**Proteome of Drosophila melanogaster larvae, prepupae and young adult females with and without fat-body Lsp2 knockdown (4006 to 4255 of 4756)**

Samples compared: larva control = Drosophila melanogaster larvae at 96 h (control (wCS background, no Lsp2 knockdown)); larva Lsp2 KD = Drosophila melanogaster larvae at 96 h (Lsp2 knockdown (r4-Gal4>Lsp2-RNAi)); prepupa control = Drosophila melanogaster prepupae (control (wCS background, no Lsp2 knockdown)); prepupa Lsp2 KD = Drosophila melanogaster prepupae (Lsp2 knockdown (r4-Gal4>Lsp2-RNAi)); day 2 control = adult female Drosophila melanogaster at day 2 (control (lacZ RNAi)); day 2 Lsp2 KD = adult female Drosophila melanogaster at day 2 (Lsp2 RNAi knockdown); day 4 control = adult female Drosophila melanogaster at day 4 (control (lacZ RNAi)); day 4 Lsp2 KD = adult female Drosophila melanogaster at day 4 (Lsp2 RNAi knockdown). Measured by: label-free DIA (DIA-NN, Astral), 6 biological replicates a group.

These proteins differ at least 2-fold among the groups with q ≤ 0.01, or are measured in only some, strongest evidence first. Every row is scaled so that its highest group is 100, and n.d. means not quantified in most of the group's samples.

| Symbol | Protein | larva control | larva Lsp2 KD | prepupa control | prepupa Lsp2 KD | day 2 control | day 2 Lsp2 KD | day 4 control | day 4 Lsp2 KD |
| --- | --- | --- | --- | --- | --- | --- | --- | --- | --- |
| Sin1 | Stress-activated map kinase-interacting protein 1 | n.d. | n.d. | 45 | 38 | 100 | 95 | 79 | 86 |
| EG:100G10.1 | EG:100G10.1 protein | 100 | 94 | 42 | 45 | 71 | 58 | 71 | 74 |
| Ssdp | Sequence-specific single-stranded DNA-binding protein, isoform A | 33 | 33 | 39 | 43 | 71 | 100 | 77 | 82 |
| CG13811 | Uncharacterized protein, isoform E | 84 | 100 | 53 | 62 | 54 | 48 | 43 | 50 |
| Ccp84Ae | Ccp84Ae | n.d. | n.d. | 100 | 60 | 54 | 36 | 50 | 46 |
| ECSIT | Evolutionarily conserved signaling intermediate in Toll pathway, mitochondrial | 56 | 47 | 86 | 96 | 95 | 94 | 98 | 100 |
| Dmel\CG6055 | RE43931p | n.d. | n.d. | n.d. | n.d. | 76 | 52 | 92 | 100 |
| Pgant3 | Polypeptide N-acetylgalactosaminyltransferase 3 | 92 | 100 | 59 | 86 | 45 | 50 | 49 | 48 |
| Dmel\CG13108 | RH63449p | n.d. | n.d. | n.d. | n.d. | 100 | 86 | 69 | 66 |
| Acf | ATP-dependent chromatin assembly factor large subunit | 97 | 100 | 76 | 63 | 52 | 44 | 73 | 73 |
| Dmel\CG31086 | Uncharacterized protein, isoform A | 87 | 100 | 51 | 49 | n.d. | n.d. | n.d. | n.d. |
| Hsp70Ab/Hsp70Aa | Major heat shock 70 kDa protein Ab | 36 | 37 | 70 | 100 | 93 | 82 | 32 | 43 |
| CG9630 | Probable ATP-dependent RNA helicase DDX55 homolog | 66 | 69 | 100 | 77 | 50 | 60 | 43 | 41 |
| Dmel\CG8155 | LD02690p | n.d. | n.d. | 45 | 61 | 100 | 98 | 80 | 85 |
| Dmel\CG12099 | E3 ubiquitin-protein ligase RNF10 | n.d. | 100 | 66 | n.d. | 31 | 30 | 48 | 46 |
| CG2909 | ADP-ribosylarginine hydrolase CG2909 | 56 | 100 | 50 | 65 | 49 | 49 | 59 | 60 |
| Chrac-16 | Chromatin accessibility complex 16kD protein | n.d. | n.d. | 52 | 31 | 76 | 87 | 88 | 100 |
| CG9154 | Protein-lysine N-methyltransferase CG9154 | n.d. | n.d. | n.d. | n.d. | 100 | 49 | 92 | 47 |
| Dmel\CG11178 | LD19061p | 49 | n.d. | 73 | 75 | 96 | 96 | 99 | 100 |
| Mic26-27 | MICOS complex subunit | 93 | 68 | 50 | 44 | 79 | 94 | 100 | 100 |
| Dmel\CG5447 | Ras modification protein ERF4 | n.d. | n.d. | 65 | 51 | 96 | 91 | 100 | 100 |
| rt | Protein O-mannosyltransferase 1 | n.d. | 81 | 100 | 93 | 34 | 31 | 34 | 25 |
| Dmel\CG3088 | GH14734p | n.d. | n.d. | n.d. | n.d. | 36 | 100 | 70 | 45 |
| Dmel\CG12659 | LD10749p | n.d. | n.d. | 50 | 34 | 88 | 96 | 100 | 98 |
| eIF6 | Eukaryotic translation initiation factor 6 | 48 | n.d. | 100 | 79 | 55 | 54 | 59 | 49 |
| holn1 | CD2 antigen cytoplasmic tail-binding protein 2 homolog | 68 | 52 | 100 | 83 | 52 | 46 | 49 | 55 |
| jigr1 | Jing interacting gene regulatory 1, isoform A | n.d. | n.d. | 33 | 45 | 100 | 95 | 92 | 94 |
| ACAT | O-acyltransferase | n.d. | n.d. | 100 | 66 | 66 | 43 | 68 | 56 |
| Sptz | Zinc finger FYVE domain-containing protein 26 homolog | n.d. | n.d. | 95 | 100 | 50 | 60 | 54 | 54 |
| E(Pc) | Enhancer of polycomb-like protein | 12 | 100 | 70 | 87 | 100 | 87 | 94 | 90 |
| Cpr64Aa | Cuticular protein 64Aa | n.d. | n.d. | n.d. | n.d. | 100 | 83 | 65 | 82 |
| Rrp47 | Nuclear nucleic acid-binding protein C1D | 100 | n.d. | 71 | 72 | 56 | 51 | 49 | 48 |
| Mpped | Calcineurin-like phosphoesterase domain-containing protein | 76 | 86 | 49 | 49 | 93 | 100 | 80 | 98 |
| Glut4EF | Glucose transporter 4 enhancer factor, isoform G | n.d. | n.d. | 49 | 53 | 100 | 98 | 68 | 68 |
| retinin | Retinin | n.d. | n.d. | n.d. | n.d. | 100 | 85 | 54 | 51 |
| cg12129 | LD21545p | 100 | 69 | 90 | 78 | 63 | 59 | 53 | 48 |
| mRpL12 | GM03767p | 75 | 75 | 100 | 82 | 49 | 55 | 73 | 68 |
| ORE-8 | GH20226p | 92 | 100 | 67 | 65 | 50 | 54 | 69 | 82 |
| MKP-4 | Dual specificity protein phosphatase MPK-4 | n.d. | n.d. | 47 | 50 | 82 | 84 | 98 | 100 |
| NimB4 | GH23407p | 58 | n.d. | 43 | 66 | 100 | 79 | 81 | 80 |
| ZnT77C | FI23527p1 | n.d. | n.d. | 90 | 100 | 34 | 41 | 39 | 46 |
| Dmel\CG13023 | Uncharacterized protein, isoform A | n.d. | n.d. | 46 | 44 | 84 | 68 | 100 | 80 |
| EP2317 | Uncharacterized protein, isoform D | 57 | 47 | 64 | 61 | 100 | 86 | 96 | 92 |
| PolG2 | DNA polymerase subunit gamma-2, mitochondrial | n.d. | n.d. | n.d. | 38 | 55 | 39 | 100 | 76 |
| Rgk3 | Rad, Gem/Kir family member 3, isoform C | 68 | 94 | 58 | 49 | 88 | 81 | 98 | 100 |
| Ptpa | Serine/threonine-protein phosphatase 2A activator | n.d. | n.d. | 61 | 60 | 100 | 100 | 91 | 93 |
| Frmd5 | FI22325p1 | n.d. | n.d. | 39 | n.d. | 100 | 98 | 86 | 85 |
| Elmod | LD01482p | 100 | 85 | 74 | 91 | 50 | 67 | 52 | 48 |
| Cyp6a17 | Probable cytochrome P450 6a17 | 63 | 74 | 94 | 64 | 37 | 78 | 39 | 100 |
| Muted | Biogenesis of lysosome-related organelles complex 1 subunit 5 | 50 | n.d. | 96 | 100 | 60 | 60 | 52 | 51 |
| Snapin | SNAPIN protein homolog | n.d. | n.d. | 100 | 91 | 50 | 61 | 54 | 47 |
| Dmel\CG2701 | EG:95B7.9 protein | 95 | 58 | 100 | 98 | 48 | 47 | 44 | 54 |
| Rb97D | Ribonuclear protein at 97D, isoform D | n.d. | 51 | 100 | 44 | 83 | 91 | 90 | 93 |
| COX6B | Cytochrome c oxidase subunit | 100 | 66 | 52 | 47 | 56 | 59 | 58 | 59 |
| Irbp | ATP-dependent DNA helicase 2 subunit 1 | n.d. | 33 | 91 | 100 | 22 | 26 | 57 | 47 |
| Dmel\CG13623 | Iron-sulfur cluster assembly 2 homolog, mitochondrial | n.d. | 68 | n.d. | n.d. | 48 | 52 | 92 | 100 |
| Dmel\CG12560 | IP09231p | 66 | 44 | 100 | 100 | 99 | 93 | 93 | 89 |
| Gle1 | mRNA export factor Gle1 | 86 | 81 | 49 | 59 | 91 | 100 | 94 | 91 |
| Dmel\CG14903 | peptidyl-tRNA hydrolase | n.d. | n.d. | 49 | 57 | 82 | 100 | 87 | 87 |
| Dmel\CG14411 | FI17948p1 | n.d. | n.d. | 59 | 63 | 84 | 81 | 91 | 100 |
| sun | Protein stunted | n.d. | n.d. | 54 | 48 | 100 | 99 | 81 | 75 |
| NimB2 | HL01444p | 69 | 57 | 32 | 29 | 100 | 43 | 67 | 27 |
| CG6482 | Peptide deformylase | n.d. | n.d. | 54 | 46 | 74 | 68 | 96 | 100 |
| mtTFB1 | Dimethyladenosine transferase 1, mitochondrial | 80 | 100 | 56 | 84 | 66 | 49 | 45 | 56 |
| H | Protein hairless | n.d. | n.d. | 86 | 100 | n.d. | 44 | n.d. | 23 |
| Dmel\CG14823 | lysozyme | n.d. | n.d. | 37 | 40 | 68 | 57 | 100 | 67 |
| BcDNA:RH44966 | RH13652p | n.d. | n.d. | n.d. | n.d. | 100 | 95 | 65 | 73 |
| Ac78C | Adenylyl cyclase 78C | n.d. | n.d. | 41 | n.d. | 100 | 90 | 87 | 82 |
| c-SPH94 | Peptidase S1 domain-containing protein | 34 | n.d. | 100 | 41 | n.d. | n.d. | n.d. | n.d. |
| Cog7 | Conserved oligomeric Golgi complex subunit 7 | n.d. | n.d. | 88 | 100 | 50 | 56 | 59 | 62 |
| galectin | Galectin | n.d. | n.d. | 58 | 64 | 98 | 97 | 92 | 100 |
| l(1)10Bb | Protein BUD31 homolog | 66 | 72 | 49 | 57 | 100 | 91 | 79 | 84 |
| Prp18 | Pre-mRNA-splicing factor 18 | 100 | n.d. | 60 | n.d. | 36 | 42 | 52 | 50 |
| Cp36 | Chorion protein S36 | n.d. | n.d. | n.d. | n.d. | 96 | 100 | 59 | 36 |
| Dmel\CG34138 | IP17336p | n.d. | n.d. | n.d. | n.d. | 42 | 100 | 39 | 67 |
| Pmi | Transmembrane protein 11 homolog, mitochondrial | 58 | 46 | 80 | 100 | 59 | 61 | 66 | 63 |
| Argp | acid phosphatase | n.d. | n.d. | 36 | n.d. | 76 | 100 | 98 | 100 |
| drpr | Protein draper | 74 | 60 | 53 | 45 | 84 | 77 | 90 | 100 |
| PhLP3 | Phosducin-like protein 3 | 47 | 42 | 100 | 69 | 71 | 62 | 61 | 60 |
| wit | receptor protein serine/threonine kinase | 58 | n.d. | 41 | n.d. | 72 | 75 | 100 | 84 |
| Dmel\CG31142 | GEO07715p1 | 79 | n.d. | 100 | 92 | 64 | 69 | 50 | 47 |
| ImpL1 | Ecdysone-inducible gene L1, isoform C | n.d. | n.d. | 100 | 98 | 35 | 35 | 34 | 47 |
| RIOK2 | non-specific serine/threonine protein kinase | 100 | 74 | 64 | 52 | 49 | 46 | 42 | 33 |
| CG3558 | FHIP family protein CG3558 | n.d. | n.d. | 84 | 100 | 46 | 53 | 51 | 54 |
| Dmel\CG10600 | Uncharacterized protein, isoform A | 60 | 50 | 65 | 68 | 100 | 85 | 81 | 81 |
| Frq2 | Frequenin-2 | n.d. | n.d. | 50 | 42 | 95 | 100 | 78 | 81 |
| CG6073 | Protein HGH1 homolog | 48 | 52 | 57 | 56 | 100 | 90 | 80 | 71 |
| Vha13 | V-type proton ATPase subunit G | 50 | 48 | 88 | 81 | 46 | 33 | 78 | 100 |
| Dmel\CG14715 | peptidylprolyl isomerase | n.d. | n.d. | n.d. | 100 | 49 | n.d. | 76 | n.d. |
| Timmdc1 | Complex I assembly factor TIMMDC1, mitochondrial | 71 | 48 | 78 | 82 | 91 | 100 | 97 | 98 |
| Vha36-3 | V-type proton ATPase subunit D 2 | n.d. | n.d. | 62 | 47 | 100 | 94 | 90 | 85 |
| be | Ben, isoform C | 69 | 46 | 100 | 87 | 53 | 60 | 59 | 62 |
| i207 | FI20216p1 | 52 | 45 | 86 | 100 | 96 | 87 | 75 | 72 |
| Mocs2B | Molybdopterin synthase catalytic subunit | 100 | 89 | 50 | 55 | 77 | 97 | 66 | 69 |
| Dmel\CG6870 | GEO08203p1 | n.d. | n.d. | 100 | 44 | 64 | 54 | 78 | 66 |
| CG9487 | Uncharacterized protein, isoform I | 100 | n.d. | 33 | 34 | 54 | 54 | 46 | 41 |
| VhaM9.7-a | V-type proton ATPase subunit | n.d. | n.d. | n.d. | n.d. | 100 | 89 | 69 | 66 |
| Dmel\CG8562 | FI02848p | n.d. | n.d. | 29 | 100 | n.d. | n.d. | n.d. | n.d. |
| Dmel\CG15439 | LD43150p | 100 | 87 | 53 | 75 | 44 | 58 | 49 | 56 |
| SLIRP1 | GEO13361p1 | n.d. | n.d. | 66 | 66 | 85 | 81 | 100 | 100 |
| lute | Lute, isoform D | 95 | 100 | 41 | 42 | 55 | 54 | 66 | 78 |
| Dmel\CG2765 | MIP21584p | n.d. | 100 | 59 | 49 | 42 | 42 | 31 | 34 |
| Tom5 | RH17559p | n.d. | n.d. | 74 | 37 | 41 | 28 | 90 | 100 |
| Dmel\CG14196 | IP13170p | n.d. | n.d. | 64 | 100 | 45 | 44 | 63 | 53 |
| eIF4G2 | Eukaryotic translation initiation factor 4G2, isoform A | 70 | 76 | 72 | 49 | 100 | 96 | 95 | 98 |
| Dmel\CG33296 | Uncharacterized protein, isoform B | n.d. | n.d. | n.d. | n.d. | 84 | 100 | 30 | 33 |
| Dmel\CG6398 | LD36024p | 82 | 87 | 41 | 53 | 81 | 100 | 90 | 95 |
| Dmel\CG30002 | Peptidase S1 domain-containing protein | n.d. | n.d. | 86 | 78 | n.d. | 37 | 52 | 100 |
| Dmel\CG12224 | NADP-dependent oxidoreductase domain-containing protein | n.d. | n.d. | 100 | 81 | 26 | n.d. | 51 | n.d. |
| Clamp | Transcription factor Clamp | n.d. | n.d. | 50 | 41 | 100 | 83 | 88 | 96 |
| Tango14 | ditrans,polycis-polyprenyl diphosphate synthase [(2E,6E)-farnesyldiphosphate specific] | 45 | 48 | 100 | 96 | 72 | 78 | 52 | 53 |
| Nsun6 | FI01826p | 100 | 69 | 76 | 89 | 42 | 45 | 84 | 69 |
| CG31145 | Extracellular serine/threonine protein CG31145 | 57 | 47 | 100 | 92 | 78 | 72 | 83 | 80 |
| pad | IP01015p | n.d. | n.d. | 48 | 45 | 100 | 95 | 79 | 77 |
| htl | Fibroblast growth factor receptor homolog 1 | 71 | 70 | 49 | 48 | 76 | 100 | 81 | 85 |
| Dmel\CG14304 | Uncharacterized protein, isoform A | 36 | n.d. | 53 | n.d. | 79 | 98 | 100 | 97 |
| CG5134 | Uncharacterized protein, isoform A | 46 | 47 | 56 | 38 | 43 | 65 | 76 | 100 |
| Rh3 | Opsin Rh3 | n.d. | n.d. | n.d. | n.d. | 64 | 51 | 100 | 82 |
| CG-6428 | asparaginase | n.d. | n.d. | 50 | 73 | 71 | 70 | 96 | 100 |
| Dmel\CG14439 | LP14756p | n.d. | n.d. | 54 | 56 | 48 | 54 | 100 | 75 |
| Dmel\CG13856 | IP06563p | n.d. | n.d. | n.d. | n.d. | 100 | 90 | 30 | 39 |
| Trax | Translin-associated protein X | n.d. | n.d. | 71 | 44 | 78 | 82 | 96 | 100 |
| Dmel\CG9837 | Uncharacterized protein, isoform D | n.d. | n.d. | 100 | 97 | n.d. | n.d. | 31 | n.d. |
| Sfmbt | Scm-related gene containing four mbt domains, isoform C | 100 | 74 | 51 | 53 | 60 | 54 | 48 | 51 |
| Dmel\CG13001 | RE69682p | n.d. | n.d. | 100 | 78 | 41 | 42 | 50 | 54 |
| Uev1A | GEO06356p1 | 100 | 78 | 47 | 44 | 51 | 51 | 49 | 47 |
| AOX4 | Aldehyde oxidase 4 | n.d. | n.d. | n.d. | n.d. | 51 | 47 | 100 | 92 |
| Vostok | LD26477p | n.d. | n.d. | 50 | 42 | 88 | 100 | 77 | 95 |
| Dmel\CG15544 | LP06141p | n.d. | n.d. | 41 | 39 | 100 | 92 | 76 | 69 |
| Triap2 | AT19138p | 96 | 100 | 42 | 51 | 71 | 66 | 77 | 71 |
| btv | Beethoven | n.d. | n.d. | 100 | 65 | 24 | 29 | 33 | 33 |
| arr | Low-density lipoprotein receptor-related protein | n.d. | n.d. | 95 | 100 | 47 | 45 | 49 | 50 |
| Cyp313a1 | Probable cytochrome P450 313a1 | n.d. | n.d. | n.d. | n.d. | 86 | 100 | 55 | 54 |
| BEST:HL05962 | RE35124p | n.d. | n.d. | 48 | 41 | 80 | 79 | 89 | 100 |
| Vps50 | FI23003p1 | 52 | 48 | 60 | 64 | 100 | 89 | 76 | 70 |
| BcDNA:RE21592 | Uncharacterized protein | n.d. | n.d. | 33 | 73 | 100 | 76 | 87 | 61 |
| gce | Germ cell-expressed bHLH-PAS, isoform C | 45 | n.d. | 79 | 88 | 100 | 94 | 91 | 95 |
| wcy | WW domain-containing adapter protein with coiled-coil homolog | 96 | 100 | 48 | 40 | 57 | 60 | 60 | 61 |
| Rad60 | DNA repair protein Rad60 | 100 | 81 | 87 | 55 | 50 | 47 | 59 | 61 |
| Fic | Protein adenylyltransferase Fic | 47 | n.d. | 44 | 54 | 96 | 96 | 100 | 88 |
| Odc1 | Ornithine decarboxylase 1 | 81 | 97 | 46 | 60 | 56 | 76 | 100 | 75 |
| tartan/capricious-like | RE09008p | 49 | 100 | 91 | 82 | 45 | 50 | 55 | 46 |
| Best1 | Bestrophin 1, isoform C | n.d. | n.d. | 52 | 44 | 71 | 100 | 59 | 54 |
| CG15051 | RE70879p | n.d. | n.d. | 100 | 46 | n.d. | n.d. | n.d. | n.d. |
| scpr-C | Venom allergen-1 | n.d. | n.d. | n.d. | n.d. | 100 | 83 | 48 | 39 |
| Gem3 | RNA helicase | n.d. | n.d. | n.d. | 42 | 81 | 83 | 100 | 91 |
| Alg14 | UDP-N-acetylglucosamine transferase subunit ALG14 | n.d. | n.d. | 51 | 46 | 100 | 80 | 98 | 87 |
| Btnd | Biotinidase | 67 | 70 | 100 | 79 | n.d. | n.d. | n.d. | n.d. |
| e(r) | Protein enhancer of rudimentary | n.d. | n.d. | 48 | 40 | 75 | 100 | 71 | 75 |
| myo | LD29161p | n.d. | n.d. | 96 | 100 | 31 | 55 | n.d. | 50 |
| Dmel\CG10116 | Lipase domain-containing protein | 48 | 100 | 46 | 55 | n.d. | n.d. | n.d. | n.d. |
| Nepl5 | Neprilysin-like 5 | n.d. | n.d. | n.d. | n.d. | 72 | 73 | 94 | 100 |
| Xxylt | Xyloside xylosyltransferase 1 | n.d. | n.d. | n.d. | n.d. | 100 | 88 | 40 | 49 |
| Tsp42Eh | Tetraspanin | n.d. | n.d. | n.d. | 100 | 44 | 46 | 40 | 36 |
| Dmel\CG11529 | IP09419p | n.d. | 35 | 100 | 85 | n.d. | n.d. | n.d. | n.d. |
| Dmel\CG13016 | FI21814p1 | n.d. | n.d. | 99 | 100 | 43 | 45 | 46 | 48 |
| Dmel\CG15432 | GEO11163p1 | n.d. | n.d. | 100 | 57 | 72 | 78 | 43 | 49 |
| Nepl12 | GH26575p | n.d. | n.d. | n.d. | n.d. | 65 | 58 | 100 | 74 |
| Tmem43 | Transmembrane protein 43 homolog | 100 | 89 | 87 | 70 | 61 | 68 | 60 | 41 |
| CG7096 | GH08336p | n.d. | n.d. | n.d. | n.d. | 46 | 54 | 100 | 87 |
| RalGPS | LD24677p | n.d. | n.d. | 31 | n.d. | 100 | 100 | 82 | 95 |
| Dmel\CG13994 | E3 ubiquitin-protein ligase PPP1R11 | 91 | 100 | 64 | 42 | 90 | 83 | 64 | 59 |
| Dmel\CG14258 | Uncharacterized protein | 48 | n.d. | 95 | 100 | n.d. | n.d. | n.d. | n.d. |
| Spn42De | Serpin 42De, isoform B | n.d. | n.d. | 75 | 100 | 55 | 42 | 48 | 30 |
| abo | Abnormal oocyte | n.d. | n.d. | 35 | 38 | 62 | 78 | 100 | 83 |
| Tfb1 | General transcription factor IIH subunit 1 | 50 | 41 | 100 | 83 | 52 | 49 | 52 | 57 |
| dgt1 | KAT8 regulatory NSL complex subunit 2 | n.d. | n.d. | 59 | 40 | 95 | 97 | 96 | 100 |
| CG4639 | LD28458p | 100 | 89 | 38 | 38 | 49 | 50 | 41 | 49 |
| Cyp310a1 | Probable cytochrome P450 310a1 | 100 | 67 | 61 | 40 | n.d. | n.d. | n.d. | n.d. |
| Dmel\CG14341 | Male-enhanced antigen 1 | n.d. | n.d. | 100 | 71 | 36 | 55 | 30 | 31 |
| hiw | E3 ubiquitin-protein ligase highwire | n.d. | n.d. | 45 | 47 | 100 | 98 | 85 | 85 |
| Ada3 | Transcriptional adaptor 3, isoform C | n.d. | n.d. | 100 | 92 | 53 | 32 | 52 | 45 |
| Dmel\CG13375 | EG:BACR37P7.8 protein | n.d. | n.d. | n.d. | n.d. | 77 | 66 | 100 | 94 |
| Xpc | DNA repair protein complementing XP-C cells homolog | n.d. | n.d. | 47 | 56 | 100 | 88 | 74 | 76 |
| CG5181 | SOSS complex subunit B homolog | n.d. | n.d. | 53 | 48 | 87 | 96 | 100 | 98 |
| CG4588 | Uncharacterized protein | n.d. | n.d. | n.d. | n.d. | 100 | 80 | 77 | 75 |
| PGRP-SB1 | Peptidoglycan-recognition protein SB1 | 78 | n.d. | 85 | 44 | 75 | 67 | 100 | 73 |
| Coq5 | 2-methoxy-6-polyprenyl-1,4-benzoquinol methylase, mitochondrial | n.d. | n.d. | 63 | 44 | 100 | 83 | 99 | 99 |
| Ada2b | Transcriptional adapter 2b | n.d. | n.d. | 58 | 49 | 100 | 99 | 84 | 93 |
| mof | Histone acetyltransferase MOF | 74 | 100 | 58 | 49 | 54 | 56 | 50 | 51 |
| Ppat-Dpck | Bifunctional phosphopantetheine adenylyltransferase - Dephospho-CoA kinase | 80 | 50 | 90 | 100 | 77 | 82 | 59 | 60 |
| INPP5E | Inositol polyphosphate 5-phosphatase E | n.d. | n.d. | 44 | 47 | 100 | 99 | 86 | 76 |
| Vti1a | LD27967p | 94 | 100 | 50 | 63 | 79 | 76 | 67 | 63 |
| Dbp45A | Probable ATP-dependent RNA helicase Dbp45A | n.d. | n.d. | 48 | n.d. | 100 | 65 | 42 | 44 |
| Kal1 | FI03681p | n.d. | n.d. | 69 | 49 | 61 | 68 | 89 | 100 |
| Mnat9 | Alpha/beta-tubulin-N-acetyltransferase 9 | n.d. | n.d. | 49 | n.d. | 88 | 100 | 62 | 52 |
| IP3K2 | Kinase | n.d. | n.d. | n.d. | 45 | 91 | 100 | 100 | 93 |
| dnd | ADP-ribosylation factor-like protein 3 | n.d. | n.d. | n.d. | n.d. | 100 | 93 | 66 | 60 |
| RpS5a | Small ribosomal subunit protein uS7A | 80 | 66 | 34 | 25 | 98 | 96 | 100 | 89 |
| Ercc1 | DNA excision repair protein ERCC-1 | n.d. | n.d. | 68 | 100 | 48 | 44 | 44 | 53 |
| c12.1 | Protein CWC15 homolog | 100 | 71 | 60 | 49 | 84 | 76 | 71 | 73 |
| BcDNA:GH22993 | Elongation of very long chain fatty acids protein | n.d. | n.d. | 37 | 53 | 100 | 69 | 95 | 66 |
| gh18008 | GH06388p | n.d. | n.d. | 43 | 66 | 94 | 78 | 100 | 93 |
| Mettl5 | rRNA N(6)-adenosine-methyltransferase Mettl5 | n.d. | n.d. | 100 | 82 | 65 | 69 | 46 | 46 |
| Dmel\CG11349 | MIP31077p | 40 | n.d. | 100 | 79 | n.d. | n.d. | n.d. | n.d. |
| stops | Slow termination of phototransduction, isoform A | n.d. | n.d. | n.d. | n.d. | 99 | 100 | 75 | 77 |
| Act57B | Actin-57B | 46 | 59 | 100 | 67 | 63 | 54 | 74 | 70 |
| Cyp6t3 | Probable cytochrome P450 6t3 | n.d. | n.d. | n.d. | n.d. | 48 | 41 | 84 | 100 |
| CG8188 | Ubiquitin-conjugating enzyme E2 S | n.d. | n.d. | 81 | 100 | 80 | 95 | 43 | 49 |
| peg | Protein pegasus | 66 | 100 | 74 | 65 | 51 | 54 | 49 | 49 |
| Pgant4 | N-acetylgalactosaminyltransferase 4 | 41 | 55 | 49 | 48 | 11 | 100 | 12 | 22 |
| BcDNA:SD01241 | FI14214p | n.d. | n.d. | 49 | 79 | 74 | 68 | 94 | 100 |
| BHD | Folliculin | n.d. | n.d. | n.d. | n.d. | 100 | 71 | 50 | 55 |
| Tsen54 | tRNA splicing endonuclease subunit 54 | 84 | 100 | 60 | 72 | 53 | 49 | 59 | 50 |
| Dmel\CG16713 | RH15675p | n.d. | n.d. | 100 | 56 | 50 | 40 | 44 | 41 |
| Capa | Cardio acceleratory peptide 2b | n.d. | n.d. | 48 | 60 | 96 | 100 | 85 | 91 |
| MFS12 | Putative inorganic phosphate cotransporter | 29 | 100 | n.d. | n.d. | n.d. | n.d. | n.d. | n.d. |
| U2A | Probable U2 small nuclear ribonucleoprotein A' | n.d. | n.d. | 58 | 56 | 84 | 86 | 94 | 100 |
| CC8 | LD32860p | n.d. | n.d. | 41 | 39 | 100 | 88 | 72 | 57 |
| dSLC5A3 | LD47995p | 86 | 100 | 86 | 68 | 48 | 76 | 59 | 87 |
| FBgn | B-block binding subunit of TFIIIC domain-containing protein | n.d. | n.d. | 55 | 49 | 96 | 100 | 83 | 76 |
| Dmel\CG15202 | Uncharacterized protein, isoform A | n.d. | n.d. | n.d. | n.d. | 75 | 100 | 47 | 57 |
| hth | Homeobox protein homothorax | 100 | 60 | 51 | 38 | 43 | 48 | 38 | 44 |
| Arr2 | Phosrestin-1 | n.d. | n.d. | n.d. | n.d. | 96 | 81 | 94 | 100 |
| Atet | ABC transporter expressed in trachea, isoform A | n.d. | n.d. | 57 | 46 | 98 | 92 | 94 | 100 |
| Cpr11B | CG2555-PA | 82 | n.d. | 67 | 69 | 100 | 89 | 43 | 58 |
| bib | Neurogenic protein big brain | n.d. | n.d. | 100 | 84 | 48 | 37 | 80 | 62 |
| Dmel\CG42329 | Nose resistant-to-fluoxetine protein N-terminal domain-containing protein | n.d. | n.d. | 100 | 49 | 37 | 70 | 33 | 49 |
| RpS17 | Small ribosomal subunit protein eS17 | 57 | 46 | 100 | 62 | 67 | 82 | 74 | 74 |
| Dmel\CG4553 | FI11059p | 73 | 87 | 18 | 58 | 88 | 100 | 79 | 96 |
| Dmel\CG7841 | AT03386p | n.d. | n.d. | 100 | 62 | 34 | 43 | 53 | 53 |
| CT29612 | CHK kinase-like domain-containing protein | n.d. | n.d. | n.d. | n.d. | 38 | 43 | 100 | 90 |
| Dmel\CG11345 | Uncharacterized protein | n.d. | n.d. | 48 | n.d. | 90 | 100 | 32 | 45 |
| CycT | Cyclin-T | 80 | 48 | 100 | 88 | 53 | 43 | 51 | 62 |
| Dmel\CG31862 | Uncharacterized protein | n.d. | n.d. | n.d. | n.d. | 100 | 56 | 60 | 40 |
| CT33083 | IP11925p | n.d. | 100 | n.d. | 29 | n.d. | n.d. | n.d. | n.d. |
| Tango10 | HL07962p | n.d. | 100 | 47 | 62 | 93 | 81 | 84 | 85 |
| BP1006 | Adenosine 5'-monophosphoramidase HINT3 | n.d. | n.d. | 90 | 100 | 69 | n.d. | 37 | 42 |
| Sf3a2 | Splicing factor 3A subunit 2 | 90 | 100 | 68 | 60 | 45 | 42 | 52 | 55 |
| Dmel\CG43093 | Uncharacterized protein | n.d. | n.d. | n.d. | n.d. | 71 | 47 | 100 | 79 |
| CG13504 | Cuticle protein 16.5-like | n.d. | n.d. | n.d. | n.d. | 60 | 42 | 77 | 100 |
| Rtel1 | Regulator of telomere elongation helicase 1 homolog | 49 | n.d. | 88 | 100 | 59 | 59 | 66 | 63 |
| Mal-B1 | alpha-glucosidase | n.d. | n.d. | 38 | n.d. | n.d. | 48 | n.d. | 100 |
| anon-35Fc | BOS complex subunit TMEM147 | n.d. | n.d. | 48 | 47 | 79 | 100 | 88 | 96 |
| toc | Toucan, isoform A | n.d. | 63 | 54 | 48 | 100 | 97 | 80 | 80 |
| per | Period circadian protein | n.d. | n.d. | n.d. | n.d. | 100 | 89 | 62 | 42 |
| pch2 | LD24646p | 94 | n.d. | 69 | 45 | 71 | 67 | 100 | 94 |
| BuGZ | Bub3 interacting GLEBS and zinc finger domain protein, isoform F | n.d. | n.d. | 57 | 42 | 93 | 100 | 88 | 82 |
| Max | Protein max | n.d. | n.d. | 100 | 94 | 62 | 57 | 42 | 43 |
| CT7080 | RH29237p | n.d. | n.d. | 50 | 100 | 37 | 51 | 52 | 62 |
| Dmel\CG13390 | Mitochondrial ribosome-associated GTPase 2 | 38 | 85 | 64 | 100 | 45 | 48 | 77 | 78 |
| ttv | Exostosin-1 | n.d. | n.d. | 42 | 44 | 80 | 85 | 78 | 100 |
| LysX | Lysozyme X | n.d. | n.d. | 67 | 100 | n.d. | n.d. | n.d. | 34 |
| CG5253 | LD12377p | 100 | 78 | 48 | 52 | 96 | 76 | 44 | 54 |
| Pld | Phospholipase | 90 | 100 | 52 | 50 | 52 | 54 | 56 | 58 |
| Dmel\CG12024 | GH08896p | 77 | 100 | 49 | 42 | 43 | 39 | 53 | 72 |
| EcR | Ecdysone receptor | n.d. | n.d. | 58 | 49 | 100 | 89 | 79 | 85 |
| Csas | CMP-sialic acid synthase | n.d. | n.d. | n.d. | n.d. | 96 | 100 | 46 | 61 |
| Tcs1 | Threonylcarbamoyl-AMP synthase | 55 | n.d. | 46 | 57 | 100 | 91 | 88 | 70 |
| Dmel\CG5116 | FI04601p | n.d. | n.d. | 57 | 62 | 99 | 96 | 100 | 100 |